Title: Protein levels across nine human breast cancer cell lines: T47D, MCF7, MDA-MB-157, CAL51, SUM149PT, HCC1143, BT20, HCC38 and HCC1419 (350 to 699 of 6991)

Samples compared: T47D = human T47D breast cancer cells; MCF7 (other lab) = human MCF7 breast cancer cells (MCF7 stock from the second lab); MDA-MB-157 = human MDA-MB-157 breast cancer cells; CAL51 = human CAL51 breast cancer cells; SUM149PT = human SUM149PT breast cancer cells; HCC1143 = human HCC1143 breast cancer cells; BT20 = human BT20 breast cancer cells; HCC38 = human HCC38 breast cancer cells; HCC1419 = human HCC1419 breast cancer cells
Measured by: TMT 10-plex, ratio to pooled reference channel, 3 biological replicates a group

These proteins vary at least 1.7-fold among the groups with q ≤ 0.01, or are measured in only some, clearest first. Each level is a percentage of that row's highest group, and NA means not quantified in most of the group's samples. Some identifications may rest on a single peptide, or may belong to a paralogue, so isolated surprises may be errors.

Symbol,Description,T47D,MCF7 (other lab),MDA-MB-157,CAL51,SUM149PT,HCC1143,BT20,HCC38,HCC1419
SERPINB7,Serpin B7,8,8,10,9,100,12,18,15,11
TMEM45B,Transmembrane protein 45B,100,14,14,12,6,6,9,7,63
SLITRK5,SLIT and NTRK-like protein 5,24,12,100,17,19,16,12,12,13
LDHB,L-lactate dehydrogenase B chain,35,15,34,100,93,49,20,71,17
CRAT,Carnitine O-acetyltransferase,40,13,33,14,21,18,15,16,100
TBX2,T-box transcription factor TBX2,18,100,32,24,17,20,18,18,40
AKAP5,A-kinase anchor protein 5,21,31,20,100,12,30,15,25,54
SYNPO,Synaptopodin,12,11,100,19,26,26,15,16,13
SH3BGR,SH3 domain-binding glutamic acid-rich protein,100,14,20,17,12,13,47,25,22
SQSTM1,Sequestosome-1,18,25,29,28,26,26,39,100,27
MAP1A,Microtubule-associated protein 1A,48,24,29,100,18,29,18,26,19
HYCC1,Hyccin,34,17,100,58,39,54,42,40,17
STOM,Stomatin,29,28,25,16,15,100,15,22,19
CD274,Programmed cell death 1 ligand 1,13,11,13,11,37,25,100,83,18
ANKRD2,Ankyrin repeat domain-containing protein 2,30,11,13,13,14,15,100,20,18
GNB4,Guanine nucleotide-binding protein subunit beta-4,78,22,47,66,31,100,19,63,30
SHISA4,Protein shisa-4,24,13,100,8,26,5,53,19,19
PEAK1,Inactive tyrosine-protein kinase PEAK1,17,30,100,25,29,26,30,31,19
SLC27A2,Long-chain fatty acid transport protein 2,18,100,14,20,38,14,29,24,65
CA8,Carbonic anhydrase-related protein,34,21,30,77,23,100,16,26,41
TP53INP2,Tumor protein p53-inducible nuclear protein 2,44,10,26,11,20,61,31,17,100
SORL1,Sortilin-related receptor,100,19,24,17,19,23,34,34,38
PTX3,Pentraxin-related protein PTX3,6,12,100,61,21,17,8,25,9
S100A14,Protein S100-A14,13,16,12,12,31,28,22,29,100
GNAI1,Guanine nucleotide-binding protein G(i) subunit alpha-1,18,15,67,100,39,39,23,32,17
MYO1B,Unconventional myosin-Ib,18,42,41,35,51,31,100,39,43
ABAT,"4-aminobutyrate aminotransferase, mitochondrial",51,100,20,24,17,21,34,18,33
RFLNA,Refilin-A,7,8,100,8,44,8,7,6,7
SYTL5,Synaptotagmin-like protein 5,11,100,18,17,10,12,10,15,12
TMT1A,Thiol S-methyltransferase TMT1A,100,17,30,15,12,16,26,21,43
ITGA6,Integrin alpha-6,25,18,22,26,28,100,51,50,22
NAV1,Neuron navigator 1,15,19,100,17,38,20,39,21,19
CRABP2,Cellular retinoic acid-binding protein 2,100,82,27,24,19,31,23,55,69
FMN1,Formin-1,100,36,33,17,45,36,46,30,34
SLC39A6,Zinc transporter ZIP6,17,100,20,33,18,25,16,23,20
MGP,Matrix Gla protein,100,13,16,10,8,20,11,53,8
SLIT2,Slit homolog 2 protein,10,13,10,100,11,23,12,20,12
POF1B,Protein POF1B,32,72,17,21,17,28,21,100,73
IL18,Interleukin-18,40,19,23,34,100,68,60,40,22
NEXN,Nexilin,16,17,83,100,51,31,26,53,23
TRIM3,Tripartite motif-containing protein 3,33,18,23,17,16,21,20,16,100
TTC39A,Tetratricopeptide repeat protein 39A,39,35,13,12,11,12,15,12,100
PFN2,Profilin-2,27,40,35,35,28,30,18,100,38
GMPR,GMP reductase 1,21,35,36,13,18,100,17,35,67
STARD5,StAR-related lipid transfer protein 5,100,43,46,13,16,21,44,26,53
SELENBP1,Methanethiol oxidase,58,84,20,35,20,41,34,26,100
PKP2,Plakophilin-2,48,27,20,82,39,78,100,36,35
DSE,Dermatan-sulfate epimerase,12,18,33,23,100,58,48,49,25
KCTD12,BTB/POZ domain-containing protein KCTD12,14,15,100,17,36,35,15,71,18
CRYAB,Alpha-crystallin B chain,18,16,15,20,18,100,47,44,22
NFKB2,Nuclear factor NF-kappa-B p100 subunit,34,20,26,29,100,40,37,27,22
GSN,Gelsolin,100,49,28,21,26,68,29,36,94
ARHGAP29,Rho GTPase-activating protein 29,20,16,38,32,27,49,47,100,34
MBP,Myelin basic protein,12,19,13,27,38,100,40,58,19
EEF1A2,Elongation factor 1-alpha 2,48,100,42,23,20,22,85,35,25
MDK,Midkine,28,39,27,100,16,27,15,45,25
IGFBP5,Insulin-like growth factor-binding protein 5,36,21,16,18,18,22,100,20,29
MYO1D,Unconventional myosin-Id,100,53,26,21,42,38,44,21,46
GREB1,Protein GREB1,71,100,18,20,13,15,14,13,24
KRT8,"Keratin, type II cytoskeletal 8",70,100,22,45,21,27,41,21,83
EPHB2,Ephrin type-B receptor 2,14,32,100,18,35,32,34,45,16
MAGEA6,Melanoma-associated antigen 6,26,9,12,8,11,9,100,12,21
ANKRD22,Ankyrin repeat domain-containing protein 22,100,16,20,12,14,22,11,37,48
RCN3,Reticulocalbin-3,15,20,88,23,22,100,17,24,22
MUC5B,Mucin-5B,12,100,12,20,13,14,15,15,19
AS3MT,Arsenite methyltransferase,100,18,65,40,27,25,18,48,15
ZEB1,Zinc finger E-box-binding homeobox 1,8,6,63,100,17,23,9,13,8
MDFIC,MyoD family inhibitor domain-containing protein,22,7,22,27,60,27,100,26,26
ST6GAL1,"Beta-galactoside alpha-2,6-sialyltransferase 1",58,11,17,12,100,18,24,14,37
TMEM164,Transmembrane protein 164,10,100,15,21,16,11,17,14,20
TRPS1,Zinc finger transcription factor Trps1,100,39,26,17,20,30,18,35,56
PGM2L1,"Glucose 1,6-bisphosphate synthase",17,28,52,21,78,50,28,100,22
VAV3,Guanine nucleotide exchange factor VAV3,73,67,34,28,16,22,22,28,100
UBASH3B,Ubiquitin-associated and SH3 domain-containing protein B,18,16,17,17,43,47,100,36,24
SDR16C5,Epidermal retinol dehydrogenase 2,47,19,57,14,95,12,20,12,100
OSBPL3,Oxysterol-binding protein-related protein 3,66,15,35,36,76,65,100,60,27
KLC3,Kinesin light chain 3,29,21,19,17,25,100,41,41,23
GLDC,"Glycine dehydrogenase (decarboxylating), mitochondrial",58,17,21,100,28,45,19,21,21
SIDT1,SID1 transmembrane family member 1,66,92,15,15,10,11,15,12,100
MYLK,"Myosin light chain kinase, smooth muscle",18,17,45,100,19,70,17,40,19
ALDH6A1,"Methylmalonate-semialdehyde/malonate-semialdehyde dehydrogenase [acylating], mitochondrial",100,59,39,30,20,30,20,23,55
PPFIBP2,Liprin-beta-2,30,22,18,61,18,29,22,20,100
ITGA3,Integrin alpha-3,23,24,44,18,38,100,61,84,24
GPRC5C,G-protein coupled receptor family C group 5 member C,69,34,80,26,31,18,19,16,100
ASAH1,Acid ceramidase,49,21,19,20,18,21,26,20,100
KRT18,"Keratin, type I cytoskeletal 18",55,100,21,50,23,29,57,24,64
CREB3L4,Cyclic AMP-responsive element-binding protein 3-like protein 4,100,39,22,15,17,18,17,16,57
APOBEC3G,DNA dC->dU-editing enzyme APOBEC-3G,13,13,10,14,10,17,10,100,39
VSTM2L,V-set and transmembrane domain-containing protein 2-like protein,12,11,100,15,20,19,19,11,16
SQOR,"Sulfide:quinone oxidoreductase, mitochondrial",62,32,30,22,100,78,59,43,95
LYPD3,Ly6/PLAUR domain-containing protein 3,23,65,10,13,21,88,25,100,46
HGD,"Homogentisate 1,2-dioxygenase",9,8,9,20,10,10,13,13,100
APOBEC3F,DNA dC->dU-editing enzyme APOBEC-3F,22,12,52,17,34,100,24,45,15
CEACAM6,Cell adhesion molecule CEACAM6,7,9,7,7,7,7,8,9,100
ENG,Endoglin,26,15,100,16,62,32,50,54,25
PLCD1,"1-phosphatidylinositol 4,5-bisphosphate phosphodiesterase delta-1",27,20,24,17,20,55,20,100,35
USP32,Ubiquitin carboxyl-terminal hydrolase 32,21,100,29,26,19,23,26,37,31
RASA3,Ras GTPase-activating protein 3,18,18,100,22,24,28,16,24,16
ME1,NADP-dependent malic enzyme,20,56,67,25,46,44,100,67,95
COL5A3,Collagen alpha-3(V) chain,12,13,100,12,25,16,14,15,13
SEPTIN6,Septin-6,40,14,85,17,28,28,100,42,55
EFHD1,EF-hand domain-containing protein D1,100,19,29,32,18,42,18,25,74
PLCB1,"1-phosphatidylinositol 4,5-bisphosphate phosphodiesterase beta-1",35,100,14,28,14,19,14,23,14
NUDT4,Diphosphoinositol polyphosphate phosphohydrolase 2,47,24,20,33,15,18,17,24,100
IFI16,Gamma-interferon-inducible protein 16,17,17,100,16,62,22,28,66,19
ARL4C,ADP-ribosylation factor-like protein 4C,14,18,57,52,30,100,68,95,32
WLS,Protein wntless homolog,14,16,48,100,31,32,15,25,16
CPS1,"Carbamoyl-phosphate synthase [ammonia], mitochondrial",17,17,14,22,21,45,19,100,19
NFIA,Nuclear factor 1 A-type,100,15,20,14,14,44,46,15,46
RHOB,Rho-related GTP-binding protein RhoB,42,33,34,25,32,22,24,20,100
SLC9A2,Sodium/hydrogen exchanger 2,57,26,13,11,11,16,12,13,100
SERPINE2,Glia-derived nexin,17,15,100,19,45,44,33,54,20
CA5B,"Carbonic anhydrase 5B, mitochondrial",13,23,16,12,13,11,11,12,100
S100A6,Protein S100-A6,38,18,76,30,100,79,30,66,22
SH3PXD2B,SH3 and PX domain-containing protein 2B,22,34,100,38,93,71,41,39,29
CA2,Carbonic anhydrase 2,20,65,20,100,36,85,25,99,63
CYBA,Cytochrome b-245 light chain,12,46,15,19,100,11,17,17,30
REEP1,Receptor expression-enhancing protein 1,10,11,30,8,13,12,15,11,100
USP11,Ubiquitin carboxyl-terminal hydrolase 11,18,32,100,33,43,35,28,33,33
GALM,Galactose mutarotase,50,19,57,61,19,39,32,17,100
DST,Dystonin,41,32,54,20,30,100,42,38,38
SERPINA6,Corticosteroid-binding globulin,100,14,22,11,11,14,8,12,14
CYBRD1,Plasma membrane ascorbate-dependent reductase CYBRD1,63,15,93,19,74,29,74,39,100
SLC39A8,Metal cation symporter ZIP8,19,33,13,10,100,21,36,21,30
TDRD12,Putative ATP-dependent RNA helicase TDRD12,15,15,100,15,22,16,68,15,20
CKMT2,"Creatine kinase S-type, mitochondrial",100,7,18,7,7,10,8,8,10
SEMA3D,Semaphorin-3D,9,11,18,100,11,17,10,12,11
MINDY2,Ubiquitin carboxyl-terminal hydrolase MINDY-2,25,17,25,100,20,49,65,29,30
PPM1D,Protein phosphatase 1D,16,100,18,24,16,19,14,18,16
PSIP1,PC4 and SFRS1-interacting protein,29,37,47,51,100,36,43,70,21
KIF13B,Kinesin-like protein KIF13B,30,19,24,32,32,23,21,22,100
PLEKHS1,Pleckstrin homology domain-containing family S member 1,13,36,22,19,15,100,36,21,25
MXRA7,Matrix-remodeling-associated protein 7,20,16,100,35,28,25,15,21,17
TPD52,Tumor protein D52,44,55,18,39,40,100,40,74,65
KANK1,KN motif and ankyrin repeat domain-containing protein 1,31,25,18,70,31,49,18,100,24
SIVA1,Apoptosis regulatory protein Siva,31,44,43,47,27,100,21,39,23
LAMC1,Laminin subunit gamma-1,33,23,95,100,51,39,56,27,22
DOP1B,Protein DOP1B,38,34,25,20,20,27,22,20,100
TNNC1,"Troponin C, slow skeletal and cardiac muscles",11,7,5,100,5,17,6,7,6
CXADR,Coxsackievirus and adenovirus receptor,21,15,26,100,36,46,24,56,54
CTSD,Cathepsin D,66,69,27,25,21,26,26,28,100
MOCS3,Adenylyltransferase and sulfurtransferase MOCS3,34,39,30,18,25,18,35,20,100
MTCL1,Microtubule cross-linking factor 1,21,25,100,28,52,88,38,39,29
GFPT2,Glutamine--fructose-6-phosphate aminotransferase [isomerizing] 2,18,18,100,19,66,43,22,36,20
BPGM,Bisphosphoglycerate mutase,13,12,29,19,24,34,100,23,19
CTTNBP2,Cortactin-binding protein 2,13,13,11,100,18,24,16,14,52
RAB3D,Ras-related protein Rab-3D,26,46,28,24,19,28,26,34,100
PRKX,cAMP-dependent protein kinase catalytic subunit PRKX,33,47,58,100,54,38,21,18,13
AFDN,Afadin,22,45,29,63,68,100,64,50,61
ZNF703,Zinc finger protein 703,37,100,32,26,15,34,25,19,90
ABCB1,ATP-dependent translocase ABCB1,11,12,12,100,10,20,11,14,14
TOM1L2,TOM1-like protein 2,29,32,37,30,21,30,39,21,100
PCDHB8,protocadherin beta 8,100,38,16,28,8,14,13,39,12
AASS,"Alpha-aminoadipic semialdehyde synthase, mitochondrial",27,16,47,100,21,22,25,16,15
MBOAT2,Membrane-bound glycerophospholipid O-acyltransferase 2,27,25,53,15,51,33,51,16,100
SDC2,Syndecan-2,25,18,100,75,23,67,17,39,17
COL18A1,Collagen alpha-1(XVIII) chain,19,47,92,100,26,46,29,28,23
HSPA2,Heat shock-related 70 kDa protein 2,21,34,70,28,30,74,31,100,37
CYGB,Cytoglobin,17,13,14,100,13,25,13,15,16
GSDME,Gasdermin-E,34,18,100,22,80,28,36,26,21
ARHGAP39,Rho GTPase-activating protein 39,18,22,23,19,16,26,20,17,100
PAPSS2,Bifunctional 3'-phosphoadenosine 5'-phosphosulfate synthase 2,50,100,44,37,24,28,20,48,23
RAB3B,Ras-related protein Rab-3B,9,15,27,100,18,49,14,17,26
CLIC3,Chloride intracellular channel protein 3,89,28,23,19,16,19,47,17,100
CMBL,Carboxymethylenebutenolidase homolog,48,41,26,28,14,17,17,60,100
IFIT3,Interferon-induced protein with tetratricopeptide repeats 3,17,16,74,17,24,19,27,100,20
MECOM,Histone-lysine N-methyltransferase MECOM,21,21,12,100,15,23,18,12,13
NPC2,NPC intracellular cholesterol transporter 2,48,17,100,29,34,58,26,51,51
FKBP10,Peptidyl-prolyl cis-trans isomerase FKBP10,27,19,19,46,38,34,42,100,21
FBLN2,Fibulin-2,12,15,100,16,20,75,16,19,16
B2M,Beta-2-microglobulin,35,27,17,23,64,39,49,100,28
CAMK1,Calcium/calmodulin-dependent protein kinase type 1,33,46,100,85,34,88,23,46,15
TNS4,Tensin-4,50,20,23,18,37,100,42,29,52
RCN1,Reticulocalbin-1,65,22,69,48,100,47,89,58,45
TSPYL5,Testis-specific Y-encoded-like protein 5,14,54,41,16,49,56,38,100,16
BRIP1,Fanconi anemia group J protein,19,100,24,35,19,24,24,21,18
PRNP,Major prion protein,16,18,36,22,31,43,29,100,20
CTH,Cystathionine gamma-lyase,23,20,20,100,22,45,22,29,39
DENND2B,DENN domain-containing protein 2B,19,20,73,30,100,65,55,27,25
CPM,Carboxypeptidase M,17,20,45,20,22,100,21,83,79
GGT5,Glutathione hydrolase 5 proenzyme,20,17,86,19,24,100,18,28,20
ALDH1L2,Mitochondrial 10-formyltetrahydrofolate dehydrogenase,57,20,100,33,45,83,30,40,26
RBMS2,"RNA-binding motif, single-stranded-interacting protein 2",41,18,34,51,90,100,71,37,25
RAP1GAP,Rap1 GTPase-activating protein 1,16,24,20,14,20,19,34,23,100
EVA1B,Protein eva-1 homolog B,7,12,100,50,46,33,9,17,42
DEPTOR,DEP domain-containing mTOR-interacting protein,31,47,47,20,15,24,15,16,100
TPD52L1,Tumor protein D53,39,100,18,56,21,30,49,36,40
FBP2,"Fructose-1,6-bisphosphatase isozyme 2",32,100,14,19,21,15,12,21,38
PHPT1,14 kDa phosphohistidine phosphatase,35,72,22,52,40,47,51,32,100
APLF,Aprataxin and PNK-like factor,7,14,41,25,75,100,41,22,20
LAMB1,Laminin subunit beta-1,37,19,100,58,34,48,34,37,28
TES,Testin,22,37,74,100,70,45,80,52,46
FKBP7,Peptidyl-prolyl cis-trans isomerase FKBP7,12,14,100,25,28,28,14,25,19
MGST1,Microsomal glutathione S-transferase 1,45,36,18,17,58,39,100,63,25
ERGIC1,Endoplasmic reticulum-Golgi intermediate compartment protein 1,30,32,33,24,19,19,23,25,100
PAFAH2,"Platelet-activating factor acetylhydrolase 2, cytoplasmic",38,25,24,29,25,21,21,24,100
OXCT1,"Succinyl-CoA:3-ketoacid coenzyme A transferase 1, mitochondrial",18,39,90,40,41,44,100,66,42
HEG1,Protein HEG homolog 1,26,18,43,39,26,29,100,24,26
TGFB3,Transforming growth factor beta-3 proprotein,100,15,38,16,15,19,17,17,39
ESRP1,Epithelial splicing regulatory protein 1,57,49,23,21,45,50,45,53,100
BCKDHB,"2-oxoisovalerate dehydrogenase subunit beta, mitochondrial",52,35,39,33,22,38,35,23,100
RHOBTB3,Rho-related BTB domain-containing protein 3,19,100,50,21,21,19,35,28,31
KLHL14,Kelch-like protein 14,10,9,9,100,8,19,10,9,10
MFSD2A,Sodium-dependent lysophosphatidylcholine symporter 1,12,9,40,18,100,17,22,23,18
TXNRD1,"Thioredoxin reductase 1, cytoplasmic",28,23,30,36,34,26,100,57,27
TRIB1,Tribbles homolog 1,13,15,12,16,10,24,13,17,100
TFF1,Trefoil factor 1,13,77,9,14,7,9,12,11,100
PTGR2,Prostaglandin reductase 2,100,39,32,25,11,27,13,26,30
GATM,"Glycine amidinotransferase, mitochondrial",28,18,17,17,34,41,25,25,100
PPBP,Platelet basic protein,8,7,12,9,100,16,19,13,8
H1-1,Histone H1.1,17,13,35,18,67,100,50,72,19
HKDC1,Hexokinase HKDC1,9,11,30,100,13,20,12,12,12
SORBS1,Sorbin and SH3 domain-containing protein 1,23,20,16,34,16,100,18,29,15
BIN1,Myc box-dependent-interacting protein 1,15,18,83,100,42,28,42,53,23
ANXA6,Annexin A6,100,25,91,35,25,29,22,28,75
TPD52L2,Tumor protein D54,27,42,32,22,38,31,39,31,100
PLEK2,Pleckstrin-2,24,22,22,14,100,49,57,54,16
PRR15,Proline-rich protein 15,15,20,11,17,16,20,23,13,100
LIN7A,Protein lin-7 homolog A,17,100,15,88,14,20,16,16,52
CD9,CD9 antigen,27,69,23,35,99,88,50,62,100
SEMA7A,Semaphorin-7A,14,16,20,17,100,20,64,28,18
C11orf54,Ester hydrolase C11orf54,100,20,30,23,25,37,40,36,27
RIN3,Ras and Rab interactor 3,17,21,100,26,100,47,62,33,21
DHRS2,"Dehydrogenase/reductase SDR family member 2, mitochondrial",17,19,14,14,16,17,100,20,31
SARM1,sterile alpha and TIR motif containing 1,18,17,100,68,68,32,21,31,21
MSLN,Mesothelin,14,15,13,33,100,37,33,16,13
CEP112,Centrosomal protein of 112 kDa,18,17,100,26,22,63,19,19,19
TLN2,Talin-2,26,29,64,100,24,69,41,38,36
TNFRSF10C,Tumor necrosis factor receptor superfamily member 10C,100,79,19,70,11,17,9,30,14
TTC19,"Tetratricopeptide repeat protein 19, mitochondrial",20,20,19,21,18,19,21,17,100
SMIM14,Small integral membrane protein 14,29,88,18,19,12,9,10,16,100
TACSTD2,Tumor-associated calcium signal transducer 2,61,29,22,19,50,100,52,35,26
SCD,Stearoyl-CoA desaturase,41,46,16,50,34,28,18,20,100
BICC1,Protein bicaudal C homolog 1,19,17,55,100,32,39,22,71,19
DHRS3,Short-chain dehydrogenase/reductase 3,26,20,27,28,74,32,70,37,100
CEP170,Centrosomal protein of 170 kDa,24,22,100,40,46,40,42,46,29
PKP1,Plakophilin-1,13,22,14,15,100,86,21,42,19
IGFBP2,Insulin-like growth factor-binding protein 2,35,46,34,19,17,24,31,18,100
EFNB2,Ephrin-B2,22,43,80,24,46,100,27,42,54
LPCAT2,Lysophosphatidylcholine acyltransferase 2,24,28,56,21,63,59,81,100,29
CCDC88A,Girdin,20,20,100,71,40,62,27,55,24
MFGE8,Lactadherin,17,23,100,46,31,44,35,46,24
CENPV,Centromere protein V,17,31,85,100,53,44,27,40,62
ATP1B1,Sodium/potassium-transporting ATPase subunit beta-1,30,50,21,62,83,100,69,63,58
CACFD1,calcium channel flower domain containing 1,54,34,32,22,15,16,21,13,100
STXBP6,Syntaxin-binding protein 6,23,15,14,66,18,21,100,17,21
P3H1,Prolyl 3-hydroxylase 1,19,21,100,70,34,34,29,36,24
GLUL,Glutamine synthetase,27,28,21,78,18,47,22,22,100
TGFB2,Transforming growth factor beta-2 proprotein,16,15,37,18,100,59,22,43,17
TRDMT1,tRNA (cytosine(38)-C(5))-methyltransferase,31,22,46,38,26,58,41,100,16
RHPN2,Rhophilin-2,21,37,23,34,21,50,29,34,100
DHRS13,Dehydrogenase/reductase SDR family member 13,49,44,31,36,24,21,27,22,100
PORCN,Protein-serine O-palmitoleoyltransferase porcupine,23,19,100,14,48,16,21,21,22
DSG2,Desmoglein-2,38,26,21,24,54,81,27,100,25
EVI2B,Protein EVI2B,7,10,52,9,12,16,10,100,16
ETS1,Protein C-ets-1,16,17,41,21,100,93,42,54,20
FLRT3,Leucine-rich repeat transmembrane protein FLRT3,12,27,15,100,21,28,13,17,20
FBN1,Fibrillin-1,17,18,100,44,41,28,33,36,18
GLIPR2,Golgi-associated plant pathogenesis-related protein 1,14,17,100,16,27,33,15,20,14
NHERF1,Na(+)/H(+) exchange regulatory cofactor NHE-RF1,93,100,33,33,25,34,33,37,95
COBL,Protein cordon-bleu,66,55,21,22,43,68,28,20,100
AFAP1L2,Actin filament-associated protein 1-like 2,16,19,57,100,45,39,20,26,21
PRAME,Melanoma antigen preferentially expressed in tumors,36,14,19,20,11,100,30,53,13
FSCN1,Fascin,22,29,100,96,69,81,38,58,27
PLXDC2,Plexin domain-containing protein 2,19,47,35,17,32,59,29,100,65
PRAF2,PRA1 family protein 2,37,26,100,19,32,20,18,17,25
CRIM1,Cysteine-rich motor neuron 1 protein,35,20,83,60,26,53,100,48,26
CAPG,Macrophage-capping protein,55,30,100,23,69,67,26,98,23
PDLIM7,PDZ and LIM domain protein 7,22,31,63,59,51,100,62,47,25
FBLN1,Fibulin-1,26,21,74,46,28,68,100,41,36
ENPP4,Bis(5'-adenosyl)-triphosphatase ENPP4,27,34,14,35,40,100,11,31,24
MMAB,Corrinoid adenosyltransferase MMAB,100,59,37,39,23,26,30,25,62
DDX60L,Probable ATP-dependent RNA helicase DDX60-like,15,16,31,14,100,14,28,17,17
EPCAM,Epithelial cell adhesion molecule,47,62,24,35,98,79,80,100,43
CTSZ,Cathepsin Z,100,23,99,37,64,37,45,60,25
NQO1,NAD(P)H dehydrogenase [quinone] 1,22,56,43,31,56,64,84,100,54
MIA3,Transport and Golgi organization protein 1 homolog,34,25,36,22,29,32,27,44,100
G6PD,glucose-6-phosphate dehydrogenase,27,89,26,25,34,37,100,58,48
TNC,Tenascin,18,19,100,18,65,52,31,71,20
ARHGEF37,Rho guanine nucleotide exchange factor 37,30,19,21,16,74,40,22,27,100
MAPRE3,Microtubule-associated protein RP/EB family member 3,33,45,70,17,23,22,24,44,100
GBP4,Guanylate-binding protein 4,14,14,30,14,21,17,16,100,18
MAN1C1,"Mannosyl-oligosaccharide 1,2-alpha-mannosidase IC",12,20,19,9,8,9,10,9,100
STC2,Stanniocalcin-2,100,37,19,14,18,20,18,14,18
AGMAT,"Guanidino acid hydrolase, mitochondrial",31,100,18,34,18,22,20,96,33
ALDH4A1,"Delta-1-pyrroline-5-carboxylate dehydrogenase, mitochondrial",61,36,27,20,21,26,37,25,100
CD44,CD44 antigen,24,31,79,27,80,100,74,68,31
RBMS1,"RNA-binding motif, single-stranded-interacting protein 1",29,33,19,100,64,56,86,65,36
ADGRG6,Adhesion G-protein coupled receptor G6,20,37,13,14,17,53,24,100,21
CNN1,Calponin-1,13,12,11,100,13,23,16,15,13
MAP7D3,MAP7 domain-containing protein 3,19,38,45,41,63,65,100,71,26
ITM2C,Integral membrane protein 2C,17,14,27,100,23,35,20,29,16
ABCG2,Broad substrate specificity ATP-binding cassette transporter ABCG2,18,97,36,59,25,24,100,20,24
BDH1,"D-beta-hydroxybutyrate dehydrogenase, mitochondrial",100,61,48,34,26,24,30,27,69
CGAS,Cyclic GMP-AMP synthase,21,47,58,23,100,38,26,87,26
DBN1,Drebrin,30,31,100,47,42,51,23,37,22
GCA,Grancalcin,54,100,22,24,21,47,44,56,48
ST3GAL4,"CMP-N-acetylneuraminate-beta-galactosamide-alpha-2,3-sialyltransferase 4",35,25,34,22,100,22,74,23,54
PRR5L,Proline-rich protein 5-like,9,9,94,20,34,100,21,22,15
FAM107B,Protein FAM107B,39,27,39,100,43,66,20,29,39
LDHD,"Probable D-lactate dehydrogenase, mitochondrial",100,28,24,18,14,17,18,13,27
SFXN2,Sideroflexin-2,100,63,25,31,14,23,17,17,40
DENND2D,DENN domain-containing protein 2D,100,60,24,26,17,34,19,47,63
ATP5IF1,"ATPase inhibitor, mitochondrial",100,48,66,38,60,22,33,26,45
PLAUR,Urokinase plasminogen activator surface receptor,15,17,24,18,100,66,54,33,24
CCDC9B,Coiled-coil domain-containing protein 9B,23,18,34,18,100,39,68,43,24
SARS1,"Serine--tRNA ligase, cytoplasmic",24,34,46,25,30,28,100,48,41
FAM83B,Protein FAM83B,29,100,20,28,57,45,33,36,35
SPOCK1,Testican-1,9,13,100,10,15,11,19,14,15
EPPK1,Epiplakin,48,52,22,26,24,75,100,27,26
NEDD9,Enhancer of filamentation 1,29,58,20,58,35,32,100,27,71
MYO18A,Unconventional myosin-XVIIIa,25,24,27,27,28,27,34,35,100
DOCK11,Dedicator of cytokinesis protein 11,54,23,87,25,50,100,74,31,31
ALCAM,CD166 antigen,39,26,54,52,44,64,25,23,100
PRKAA2,5'-AMP-activated protein kinase catalytic subunit alpha-2,40,13,18,13,28,27,36,25,100
FZD7,Frizzled-7,15,18,38,25,21,100,33,49,16
RAC2,Ras-related C3 botulinum toxin substrate 2,28,15,12,13,68,100,43,41,15
POLE4,DNA polymerase epsilon subunit 4,36,100,51,53,58,32,54,43,19
PTGFRN,Prostaglandin F2 receptor negative regulator,37,25,46,22,39,27,100,43,29
UGT8,2-hydroxyacylsphingosine 1-beta-galactosyltransferase,16,19,23,21,86,77,25,100,23
LXN,Latexin,19,100,20,27,30,30,20,55,24
SPRY2,Protein sprouty homolog 2,15,13,14,100,37,36,23,17,15
GBP2,Guanylate-binding protein 2,21,43,49,21,26,21,100,61,27
PPP1R9A,Neurabin-1,21,22,19,100,35,44,18,19,19
CLIP2,CAP-Gly domain-containing linker protein 2,21,22,100,24,63,42,27,42,22
CD320,CD320 antigen,17,30,48,100,37,28,20,48,20
HDAC11,Histone deacetylase 11,44,49,20,15,15,27,19,20,100
CAAP1,Caspase activity and apoptosis inhibitor 1,74,80,100,78,45,42,51,23,56
NR3C1,Glucocorticoid receptor,25,51,100,21,82,66,77,75,40
RPS6KA3,Ribosomal protein S6 kinase alpha-3,21,47,47,44,100,40,44,42,36
RAB26,Ras-related protein Rab-26,45,26,20,19,19,8,19,16,100
OCC1,Overexpressed in colon carcinoma 1 protein,21,17,100,59,65,75,28,40,16
DUSP9,Dual specificity protein phosphatase 9,16,25,45,100,36,52,21,39,18
DYNC2H1,Cytoplasmic dynein 2 heavy chain 1,100,29,50,49,24,34,33,40,47
ACSL1,Long-chain-fatty-acid--CoA ligase 1,40,22,22,21,41,29,39,36,100
ACSL3,Fatty acid CoA ligase Acsl3,29,25,30,31,34,56,34,52,100
RSU1,Ras suppressor protein 1,24,31,58,42,40,100,46,55,28
CMAS,N-acylneuraminate cytidylyltransferase,54,35,25,22,100,37,48,49,35
APOBEC3B,DNA dC->dU-editing enzyme APOBEC-3B,21,16,22,26,26,100,32,20,20
FBN2,Fibrillin-2,19,17,100,26,23,35,25,26,22
ARHGEF6,Rho guanine nucleotide exchange factor 6,100,15,45,14,15,17,13,21,28
TUBA4A,Tubulin alpha-4A chain,24,18,20,19,66,58,100,85,36
MELTF,Melanotransferrin,29,30,100,25,92,67,82,60,33
FHOD3,FH1/FH2 domain-containing protein 3,18,21,31,33,100,51,26,64,22
CTAG2,cancer/testis antigen 2,14,13,100,10,17,12,12,9,11
GDPD3,Lysophospholipase D GDPD3,18,41,14,14,21,16,20,17,100
MAGEC2,Melanoma-associated antigen C2,9,14,100,11,16,10,7,8,13
NAPRT,Nicotinate phosphoribosyltransferase,17,33,44,30,37,100,70,25,25
PRUNE2,Protein prune homolog 2,17,19,14,100,15,25,15,15,20
EMILIN2,EMILIN-2,17,15,100,16,25,23,19,20,23